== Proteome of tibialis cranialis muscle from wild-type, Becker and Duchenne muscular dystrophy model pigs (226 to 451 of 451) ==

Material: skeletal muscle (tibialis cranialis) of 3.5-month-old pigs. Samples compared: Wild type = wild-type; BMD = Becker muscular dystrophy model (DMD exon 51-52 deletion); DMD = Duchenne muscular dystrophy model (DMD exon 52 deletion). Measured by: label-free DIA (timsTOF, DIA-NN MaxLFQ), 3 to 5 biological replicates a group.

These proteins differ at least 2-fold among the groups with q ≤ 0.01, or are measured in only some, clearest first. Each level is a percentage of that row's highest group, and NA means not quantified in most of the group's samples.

• MYL1 (Myosin light chain 1/3, skeletal muscle isoform) — Wild type = 100, BMD = 85, DMD = 41
• HK2 (Hexokinase-2) — Wild type = 33, BMD = 43, DMD = 100
• MYOT (Myotilin) — Wild type = 100, BMD = 89, DMD = 40
• COL14A1 (Collagen alpha-1(XIV) chain) — Wild type = 35, BMD = 54, DMD = 100
• SEPTIN6 (Septin) — Wild type = 38, BMD = 64, DMD = 100
• NID1 (Nidogen-1) — Wild type = 81, BMD = 100, DMD = 42
• EPB41 (Protein 4.1) — Wild type = 98, BMD = 100, DMD = 40
• HADHA (Trifunctional enzyme subunit alpha, mitochondrial) — Wild type = 100, BMD = 67, DMD = 39
• GFUS (GDP-L-fucose synthase) — Wild type = 51, BMD = 45, DMD = 100
• TXN (Thioredoxin) — Wild type = 46, BMD = 37, DMD = 100
• CASQ1 (Calsequestrin) — Wild type = 84, BMD = 100, DMD = 39
• CAPZB (F-actin-capping protein subunit beta) — Wild type = 100, BMD = 84, DMD = 44
• CA2 (Carbonic anhydrase) — Wild type = 100, BMD = 55, DMD = 34
• CLTA (Clathrin light chain) — Wild type = 37, BMD = 36, DMD = 100
• LDB3 (LIM domain binding 3) — Wild type = 100, BMD = 84, DMD = 38
• SPR (Sepiapterin reductase) — Wild type = 100, BMD = 81, DMD = 44
• MSN (Moesin) — Wild type = 46, BMD = 51, DMD = 100
• ENO2 (phosphopyruvate hydratase) — Wild type = 100, BMD = 94, DMD = 41
• A0A5G2QM05 (Ig-like domain-containing protein) — Wild type = 69, BMD = 100, DMD = 40
• AEBP1 (Adipocyte enhancer-binding protein 1) — Wild type = 35, BMD = 46, DMD = 100
• MARCKS (Myristoylated alanine-rich C-kinase substrate) — Wild type = 43, BMD = 50, DMD = 100
• ALDOA (Fructose-bisphosphate aldolase) — Wild type = 100, BMD = 94, DMD = 46
• MGP (Matrix Gla protein) — Wild type = 42, BMD = 41, DMD = 100
• ADHFE1 (Hydroxyacid-oxoacid transhydrogenase, mitochondrial) — Wild type = 100, BMD = 73, DMD = 37
• CMYA5 (Cardiomyopathy-associated protein 5) — Wild type = 98, BMD = 100, DMD = 49
• DNPEP (Aspartyl aminopeptidase) — Wild type = 100, BMD = 66, DMD = 44
• SDF2 (Stromal cell derived factor 2) — Wild type = 64, BMD = 43, DMD = 100
• FAM107B (Family with sequence similarity 107 member B) — Wild type = 100, BMD = 73, DMD = 42
• MARCKSL1 (MARCKS-related protein) — Wild type = 47, BMD = 43, DMD = 100
• A0A8W4F8D3 (Ig-like domain-containing protein) — Wild type = 66, BMD = 100, DMD = 38
• MYH1 (Myosin-1) — Wild type = 93, BMD = 100, DMD = 45
• KYAT1 (Kynurenine--oxoglutarate transaminase 1) — Wild type = 100, BMD = 51, DMD = 36
• MB (Myoglobin) — Wild type = 100, BMD = 77, DMD = 43
• PPP1R1A (Protein phosphatase 1 regulatory subunit 1A) — Wild type = 100, BMD = 76, DMD = 36
• ETFDH (Electron transfer flavoprotein-ubiquinone oxidoreductase) — Wild type = 100, BMD = 70, DMD = 38
• NEK7 (NEK6-subfamily protein kinase) — Wild type = 76, BMD = 100, DMD = 46
• COX5A (Cytochrome c oxidase subunit 5A, mitochondrial) — Wild type = 100, BMD = 92, DMD = 33
• NDUFS5 (NADH dehydrogenase [ubiquinone] iron-sulfur protein 5) — Wild type = 100, BMD = 71, DMD = 37
• MYBPC1 (Myosin-binding protein C, slow-type) — Wild type = 93, BMD = 100, DMD = 49
• PRKAA2 (5'-AMP-activated protein kinase catalytic subunit alpha-2) — Wild type = 100, BMD = 94, DMD = 45
• MYLK2 (Myosin light chain kinase 2) — Wild type = 100, BMD = 91, DMD = 41
• RPL3L (60S ribosomal protein L3-like) — Wild type = 70, BMD = 100, DMD = 40
• GYG1 (glycogenin glucosyltransferase) — Wild type = 84, BMD = 100, DMD = 41
• CACNB1 (Voltage-dependent L-type calcium channel subunit beta-1) — Wild type = 99, BMD = 100, DMD = 43
• PPP1R2 (Protein phosphatase 1 regulatory inhibitor subunit 2) — Wild type = 100, BMD = 97, DMD = 42
• CBR3 (Carbonyl reductase (NADPH)) — Wild type = 50, BMD = 44, DMD = 100
• IQGAP1 (Ras GTPase-activating-like protein IQGAP1) — Wild type = 41, BMD = 61, DMD = 100
• GSN (Gelsolin) — Wild type = 43, BMD = 44, DMD = 100
• TRIM25 (E3 ubiquitin/ISG15 ligase TRIM25) — Wild type = 41, BMD = 44, DMD = 100
• U2AF1 (Splicing factor U2AF 35 kDa subunit isoform X1) — Wild type = 53, BMD = 40, DMD = 100
• EPM2A (Laforin) — Wild type = 100, BMD = 91, DMD = 49
• PRKCSH (Glucosidase 2 subunit beta) — Wild type = 49, BMD = 47, DMD = 100
• NUDT5 (ADP-sugar pyrophosphatase) — Wild type = 66, BMD = 47, DMD = 100
• PGD (6-phosphogluconate dehydrogenase, decarboxylating) — Wild type = 48, BMD = 56, DMD = 100
• LDHD (D-lactate dehydrogenase (cytochrome)) — Wild type = 93, BMD = 100, DMD = 43
• SMPX (Small muscular protein) — Wild type = 100, BMD = 90, DMD = 44
• R3HDM2 — Wild type = 100, BMD = 89, DMD = 44
• FABP3 (Fatty acid-binding protein, heart) — Wild type = 100, BMD = 39, DMD = 34
• MESD (LRP chaperone MESD) — Wild type = 80, BMD = 45, DMD = 100
• NHERF1 (Na(+)/H(+) exchange regulatory cofactor NHE-RF) — Wild type = 49, BMD = 45, DMD = 100
• SCRN3 (Secernin 3) — Wild type = 100, BMD = 84, DMD = 48
• ARPC3 (Actin-related protein 2/3 complex subunit 3) — Wild type = 50, BMD = 50, DMD = 100
• CNRIP1 (CB1 cannabinoid receptor-interacting protein 1) — Wild type = 53, BMD = 45, DMD = 100
• PRDX6 (Peroxiredoxin-6) — Wild type = 100, BMD = 61, DMD = 39
• COLGALT1 (procollagen galactosyltransferase) — Wild type = 46, BMD = 56, DMD = 100
• SH3BGR (SH3 domain binding glutamate rich protein) — Wild type = 100, BMD = 79, DMD = 44
• A0A8W4FKS4 (Ig-like domain-containing protein) — Wild type = 78, BMD = 100, DMD = 47
• SQOR (Sulfide:quinone oxidoreductase, mitochondrial) — Wild type = 47, BMD = 46, DMD = 100
• COX6B1 — Wild type = 100, BMD = 61, DMD = 38
• PDIA4 (Protein disulfide-isomerase A4) — Wild type = 55, BMD = 48, DMD = 100
• NDUFA10 (NADH dehydrogenase [ubiquinone] 1 alpha subcomplex subunit 10, mitochondrial) — Wild type = 100, BMD = 75, DMD = 41
• YWHAZ (14-3-3 protein zeta/delta) — Wild type = 48, BMD = 47, DMD = 100
• NDUFS1 (NADH-ubiquinone oxidoreductase 75 kDa subunit, mitochondrial) — Wild type = 100, BMD = 79, DMD = 42
• GOT2 (Aspartate aminotransferase, mitochondrial) — Wild type = 100, BMD = 67, DMD = 40
• PABPC1 (Polyadenylate-binding protein) — Wild type = 48, BMD = 51, DMD = 100
• PPIB (Peptidyl-prolyl cis-trans isomerase) — Wild type = 48, BMD = 51, DMD = 100
• CTTN (Src substrate cortactin) — Wild type = 52, BMD = 50, DMD = 100
• NAGK (N-acetyl-D-glucosamine kinase) — Wild type = 44, BMD = 47, DMD = 100
• GCDH (Glutaryl-CoA dehydrogenase, mitochondrial) — Wild type = 100, BMD = 48, DMD = 39
• CARNS1 (Carnosine synthase 1) — Wild type = 92, BMD = 100, DMD = 46
• ACTB (Actin, cytoplasmic 1) — Wild type = 50, BMD = 49, DMD = 100
• NDUFS3 (NADH dehydrogenase [ubiquinone] iron-sulfur protein 3, mitochondrial) — Wild type = 100, BMD = 76, DMD = 40
• COQ10A (Coenzyme Q10A) — Wild type = 100, BMD = 67, DMD = 45
• LOC102158609 (Phosphoethanolamine/phosphocholine phosphatase) — Wild type = 100, BMD = 89, DMD = 45
• ADSL (Adenylosuccinate lyase) — Wild type = 100, BMD = 93, DMD = 47
• SCRN2 (Secernin-2) — Wild type = 96, BMD = 100, DMD = 44
• FKBP9 (peptidylprolyl isomerase) — Wild type = 44, BMD = 53, DMD = 100
• ALDOC (Fructose-bisphosphate aldolase) — Wild type = 100, BMD = 89, DMD = 44
• GBA1 (Glucosylceramidase) — Wild type = 46, BMD = 47, DMD = 100
• RAB21 — Wild type = 38, BMD = 100, DMD = 38
• PRKAB2 (5'-AMP-activated protein kinase subunit beta-1) — Wild type = 100, BMD = 79, DMD = 46
• USP2 (Ubiquitin carboxyl-terminal hydrolase) — Wild type = 100, BMD = 88, DMD = 38
• SFRP4 (Secreted frizzled-related protein 4) — Wild type = NA, BMD = 41, DMD = 100
• GLRX (Glutaredoxin-1) — Wild type = 45, BMD = 41, DMD = 100
• MYOM1 (Myomesin-1) — Wild type = 100, BMD = 96, DMD = 50
• MYDGF (Myeloid derived growth factor) — Wild type = 72, BMD = 45, DMD = 100
• NDUFS8 (NADH dehydrogenase [ubiquinone] iron-sulfur protein 8, mitochondrial) — Wild type = 100, BMD = 96, DMD = 41
• CALD1 (Caldesmon 1) — Wild type = 49, BMD = 46, DMD = 100
• DAB2 (DAB adaptor protein 2) — Wild type = 47, BMD = 48, DMD = 100
• MDH1 (Malate dehydrogenase, cytoplasmic) — Wild type = 100, BMD = 79, DMD = 45
• NDUFA5 (NADH dehydrogenase [ubiquinone] 1 alpha subcomplex subunit 5) — Wild type = 100, BMD = 74, DMD = 41
• HPRT1 (Hypoxanthine-guanine phosphoribosyltransferase) — Wild type = 52, BMD = 50, DMD = 100
• SDHA (Succinate dehydrogenase [ubiquinone] flavoprotein subunit, mitochondrial) — Wild type = 100, BMD = 72, DMD = 39
• DLAT (Acetyltransferase component of pyruvate dehydrogenase complex) — Wild type = 100, BMD = 75, DMD = 43
• CRAT (Carnitine O-acetyltransferase) — Wild type = 100, BMD = 73, DMD = 46
• LOC100302368 (trypsin) — Wild type = 94, BMD = 100, DMD = 47
• CDKN1B (Cyclin-dependent kinase inhibitor 1B) — Wild type = 100, BMD = 88, DMD = 41
• HEXA (Beta-hexosaminidase) — Wild type = 48, BMD = 58, DMD = 100
• DMAC2L (ATP synthase subunit s, mitochondrial) — Wild type = 100, BMD = 74, DMD = 39
• SERPINH1 (Serpin H1) — Wild type = 46, BMD = 50, DMD = 100
• RPS23 (Small ribosomal subunit protein uS12) — Wild type = 46, BMD = 69, DMD = 100
• CASP3 (Caspase-3) — Wild type = 47, BMD = 46, DMD = 100
• TNNT3 (Troponin T, fast skeletal muscle) — Wild type = 100, BMD = 93, DMD = 44
• ACO2 (Aconitate hydratase, mitochondrial) — Wild type = 100, BMD = 75, DMD = 41
• F1SSA6 (Myosin-10) — Wild type = 46, BMD = 58, DMD = 100
• EML1 (EMAP like 1) — Wild type = 83, BMD = 100, DMD = 49
• ACAD8 (Isobutyryl-CoA dehydrogenase, mitochondrial) — Wild type = 100, BMD = 72, DMD = 48
• PDPR (Pyruvate dehydrogenase phosphatase regulatory subunit, mitochondrial) — Wild type = 100, BMD = 81, DMD = 43
• DNAJB1 (DnaJ heat shock protein family (Hsp40) member B1) — Wild type = NA, BMD = 42, DMD = 100
• IDH3G (Isocitrate dehydrogenase [NAD] subunit, mitochondrial) — Wild type = 100, BMD = 72, DMD = 42
• IQGAP2 (IQ motif containing GTPase activating protein 2) — Wild type = NA, BMD = 40, DMD = 100
• YWHAQ (14-3-3 protein theta) — Wild type = 51, BMD = 48, DMD = 100
• FHL1 (Four and a half LIM domains protein 1) — Wild type = 53, BMD = 100, DMD = 40
• L2HGDH (L-2-hydroxyglutarate dehydrogenase, mitochondrial) — Wild type = 100, BMD = 87, DMD = 45
• GLO1 (Lactoylglutathione lyase) — Wild type = 100, BMD = 87, DMD = 42
• COQ4 (Ubiquinone biosynthesis protein COQ4 homolog, mitochondrial) — Wild type = 100, BMD = 71, DMD = 45
• CAT (Catalase) — Wild type = 100, BMD = 46, DMD = 40
• HADHB (Trifunctional enzyme subunit beta, mitochondrial) — Wild type = 100, BMD = 64, DMD = 43
• LOXL2 (Lysyl oxidase homolog) — Wild type = 43, BMD = 55, DMD = 100
• A0A8W4FHP1 (CD99 antigen) — Wild type = 40, BMD = 59, DMD = 100
• IDH3A (Isocitrate dehydrogenase [NAD] subunit alpha, mitochondrial) — Wild type = 100, BMD = 90, DMD = 45
• COPZ1 (Coatomer subunit zeta) — Wild type = 57, BMD = 46, DMD = 100
• BDH2 (Dehydrogenase/reductase SDR family member 6) — Wild type = 100, BMD = 60, DMD = 43
• NDUFV2 (NADH dehydrogenase [ubiquinone] flavoprotein 2, mitochondrial) — Wild type = 100, BMD = 80, DMD = 43
• NT5DC1 (5'-nucleotidase domain-containing protein 1) — Wild type = 97, BMD = 100, DMD = 46
• PCCA (Propionyl-CoA carboxylase alpha chain, mitochondrial) — Wild type = 100, BMD = 68, DMD = 46
• LOC100622246 (Carbonyl reductase (NADPH)) — Wild type = 100, BMD = 69, DMD = 45
• INPP1 (Inositol polyphosphate 1-phosphatase) — Wild type = 52, BMD = 46, DMD = 100
• DLD (Dihydrolipoyl dehydrogenase, mitochondrial) — Wild type = 100, BMD = 80, DMD = 47
• RPL3 (Large ribosomal subunit protein uL3) — Wild type = 45, BMD = 100, DMD = 81
• TALDO1 (Transaldolase) — Wild type = 66, BMD = 46, DMD = 100
• OGFR (Opioid growth factor receptor) — Wild type = 62, BMD = 48, DMD = 100
• CTDP1 (RNA polymerase II subunit A C-terminal domain phosphatase) — Wild type = NA, BMD = 40, DMD = 100
• PDP1 ([Pyruvate dehydrogenase [acetyl-transferring]]-phosphatase 1, mitochondrial) — Wild type = 100, BMD = 79, DMD = 48
• CFH (Complement factor H) — Wild type = 49, BMD = 60, DMD = 100
• NDUFB10 (NADH dehydrogenase [ubiquinone] 1 beta subcomplex subunit 10) — Wild type = 86, BMD = 100, DMD = 43
• NDUFA8 (NADH dehydrogenase [ubiquinone] 1 alpha subcomplex subunit 8) — Wild type = 100, BMD = 67, DMD = 45
• NDUFS2 (NADH dehydrogenase [ubiquinone] iron-sulfur protein 2, mitochondrial) — Wild type = 100, BMD = 77, DMD = 43
• PRR33 (Proline rich 33) — Wild type = 100, BMD = 94, DMD = 45
• APOC3 (Apolipoprotein C-III) — Wild type = 50, BMD = 43, DMD = 100
• SAMHD1 (Deoxynucleoside triphosphate triphosphohydrolase SAMHD1) — Wild type = 43, BMD = 64, DMD = 100
• SELENOM — Wild type = 55, BMD = 48, DMD = 100
• MDH2 (Malate dehydrogenase, mitochondrial) — Wild type = 100, BMD = 81, DMD = 47
• APIP (Methylthioribulose-1-phosphate dehydratase) — Wild type = 100, BMD = 79, DMD = 47
• PUDP (Pseudouridine-5'-phosphatase) — Wild type = 100, BMD = 81, DMD = 46
• PRDX2 (Peroxiredoxin-2) — Wild type = 100, BMD = 72, DMD = 45
• DECR1 (2,4-dienoyl-CoA reductase [(3E)-enoyl-CoA-producing], mitochondrial) — Wild type = 100, BMD = 68, DMD = 44
• PGAM1 (Phosphoglycerate mutase) — Wild type = 60, BMD = 48, DMD = 100
• ACAT1 (Acetyl-CoA acetyltransferase, mitochondrial) — Wild type = 100, BMD = 72, DMD = 47
• HAGH (Hydroxyacylglutathione hydrolase, mitochondrial) — Wild type = 100, BMD = 64, DMD = 45
• PDHB (Pyruvate dehydrogenase E1 component subunit beta) — Wild type = 100, BMD = 83, DMD = 48
• RPS26 (Small ribosomal subunit protein eS26) — Wild type = 44, BMD = 100, DMD = 86
• FBLN2 (Fibulin-2) — Wild type = 48, BMD = 70, DMD = 100
• COQ7 (5-demethoxyubiquinone hydroxylase, mitochondrial) — Wild type = 100, BMD = 59, DMD = 46
• SRI (Sorcin) — Wild type = 55, BMD = 46, DMD = 100
• SNRPG (Small nuclear ribonucleoprotein G) — Wild type = 44, BMD = 80, DMD = 100
• TPP1 (Tripeptidyl-peptidase 1) — Wild type = 61, BMD = 47, DMD = 100
• HIF1AN (Hypoxia-inducible factor 1-alpha inhibitor) — Wild type = 100, BMD = 93, DMD = 45
• SH3GL1 (SH3 domain containing GRB2 like 1, endophilin A2) — Wild type = 50, BMD = 48, DMD = 100
• PYCR3 (Pyrroline-5-carboxylate reductase) — Wild type = 46, BMD = 46, DMD = 100
• COX6A2 (Cytochrome c oxidase subunit) — Wild type = 79, BMD = 100, DMD = 44
• RABGGTA (Geranylgeranyl transferase type-2 subunit alpha) — Wild type = 78, BMD = 100, DMD = 47
• DUSP3 (Dual specificity protein phosphatase) — Wild type = 100, BMD = 64, DMD = 45
• NUTF2 (Nuclear transport factor 2) — Wild type = 100, BMD = 77, DMD = 50
• PTMS (Parathymosin) — Wild type = 45, BMD = 50, DMD = 100
• NDUFAB1 (Acyl carrier protein) — Wild type = 100, BMD = 87, DMD = 45
• NDUFS6 (NADH dehydrogenase [ubiquinone] iron-sulfur protein 6, mitochondrial) — Wild type = 100, BMD = 72, DMD = 48
• IDH3B (Isocitrate dehydrogenase [NAD] subunit, mitochondrial) — Wild type = 100, BMD = 80, DMD = 44
• L3HYPDH (trans-L-3-hydroxyproline dehydratase) — Wild type = 100, BMD = 75, DMD = 47
• PFKM (ATP-dependent 6-phosphofructokinase) — Wild type = 100, BMD = 98, DMD = 49
• SLMAP (Sarcolemmal membrane-associated protein) — Wild type = 47, BMD = 100, DMD = 47
• SRSF5 (Serine/arginine-rich splicing factor 5) — Wild type = 59, BMD = 45, DMD = 100
• ACYP2 (Acylphosphatase-2) — Wild type = 100, BMD = 81, DMD = 49
• TKTL1 — Wild type = 48, BMD = 55, DMD = 100
• JSRP1 (Junctional sarcoplasmic reticulum protein 1) — Wild type = 69, BMD = 100, DMD = 45
• PEA15 (Astrocytic phosphoprotein PEA-15) — Wild type = 49, BMD = 44, DMD = 100
• PRDX3 (Thioredoxin-dependent peroxide reductase, mitochondrial) — Wild type = 100, BMD = 89, DMD = 47
• MYH13 (Myosin heavy chain 13) — Wild type = 79, BMD = 100, DMD = 47
• MYL11 (Myosin light chain 11) — Wild type = 99, BMD = 100, DMD = 49
• GSTZ1 (Maleylacetoacetate isomerase) — Wild type = 100, BMD = 76, DMD = 48
• SORBS1 (Sorbin and SH3 domain containing 1) — Wild type = 49, BMD = 54, DMD = 100
• A0A4X1UAF0 (Uncharacterized protein) — Wild type = 66, BMD = 100, DMD = 46
• ARIH2 (E3 ubiquitin-protein ligase ARIH2) — Wild type = 82, BMD = 100, DMD = 50
• TKT (transketolase) — Wild type = 59, BMD = 48, DMD = 100
• COX17 (Cytochrome c oxidase copper chaperone) — Wild type = 100, BMD = 47, DMD = 83
• GRN (Progranulin) — Wild type = 47, BMD = 55, DMD = 100
• NDUFV1 (NADH dehydrogenase [ubiquinone] flavoprotein 1, mitochondrial) — Wild type = 100, BMD = 73, DMD = 47
• NPM1 (Nucleophosmin) — Wild type = 62, BMD = 47, DMD = 100
• ABI3BP (ABI family member 3 binding protein) — Wild type = 47, BMD = 59, DMD = 100
• MAPRE2 (Microtubule-associated protein RP/EB family member 2) — Wild type = 100, BMD = 80, DMD = 49
• EHD4 (EH domain containing 4) — Wild type = 50, BMD = 63, DMD = 100
• UCHL3 (Ubiquitin carboxyl-terminal hydrolase) — Wild type = 100, BMD = 64, DMD = 48
• LASP1 (LIM and SH3 domain protein 1) — Wild type = 57, BMD = 48, DMD = 100
• CDV3 (CDV3 homolog) — Wild type = 60, BMD = 49, DMD = 100
• PYCR1 (Pyrroline-5-carboxylate reductase) — Wild type = 48, BMD = 66, DMD = 100
• TXNRD2 (thioredoxin-disulfide reductase (NADPH)) — Wild type = 100, BMD = 63, DMD = 49
• SUCLG1 (Succinate--CoA ligase [ADP/GDP-forming] subunit alpha, mitochondrial) — Wild type = 100, BMD = 69, DMD = 49
• HOMER1 (Homer protein homolog 1) — Wild type = 100, BMD = 90, DMD = 50
• S100A10 (Protein S100-A10) — Wild type = 50, BMD = 67, DMD = 100
• MACF1 (Microtubule actin crosslinking factor 1) — Wild type = NA, BMD = 59, DMD = 100
• FEM1A (Fem-1 homolog A) — Wild type = 100, BMD = NA, DMD = 71
• ARHGEF2 (Rho guanine nucleotide exchange factor 2) — Wild type = NA, BMD = 89, DMD = 100
• GGA2 (Golgi associated, gamma adaptin ear containing, ARF binding protein 2) — Wild type = NA, BMD = NA, DMD = 100
• PTGDS (Prostaglandin-H2 D-isomerase) — Wild type = NA, BMD = NA, DMD = 100
• COTL1 (Coactosin-like protein) — Wild type = NA, BMD = NA, DMD = 100
• RGS10 (Regulator of G protein signaling 10) — Wild type = NA, BMD = NA, DMD = 100
• S100A2 (S100 calcium binding protein A2) — Wild type = NA, BMD = NA, DMD = 100
• S100A4 (Protein S100) — Wild type = NA, BMD = NA, DMD = 100
• AMPD3 (AMP deaminase) — Wild type = NA, BMD = NA, DMD = 100
• HTRA1 (HtrA serine peptidase 1) — Wild type = NA, BMD = NA, DMD = 100
• NPC2 (NPC intracellular cholesterol transporter 2) — Wild type = NA, BMD = NA, DMD = 100
• FAM111A (FAM111 trypsin like peptidase A) — Wild type = NA, BMD = NA, DMD = 100
• TNNT2 (Troponin T, cardiac muscle) — Wild type = NA, BMD = NA, DMD = 100
• ASNS (Asparagine synthetase [glutamine-hydrolyzing]) — Wild type = NA, BMD = NA, DMD = 100
• MYL4 (Myosin light chain 4) — Wild type = NA, BMD = NA, DMD = 100
• CPSF7 (Cleavage and polyadenylation specificity factor subunit 7) — Wild type = NA, BMD = NA, DMD = 100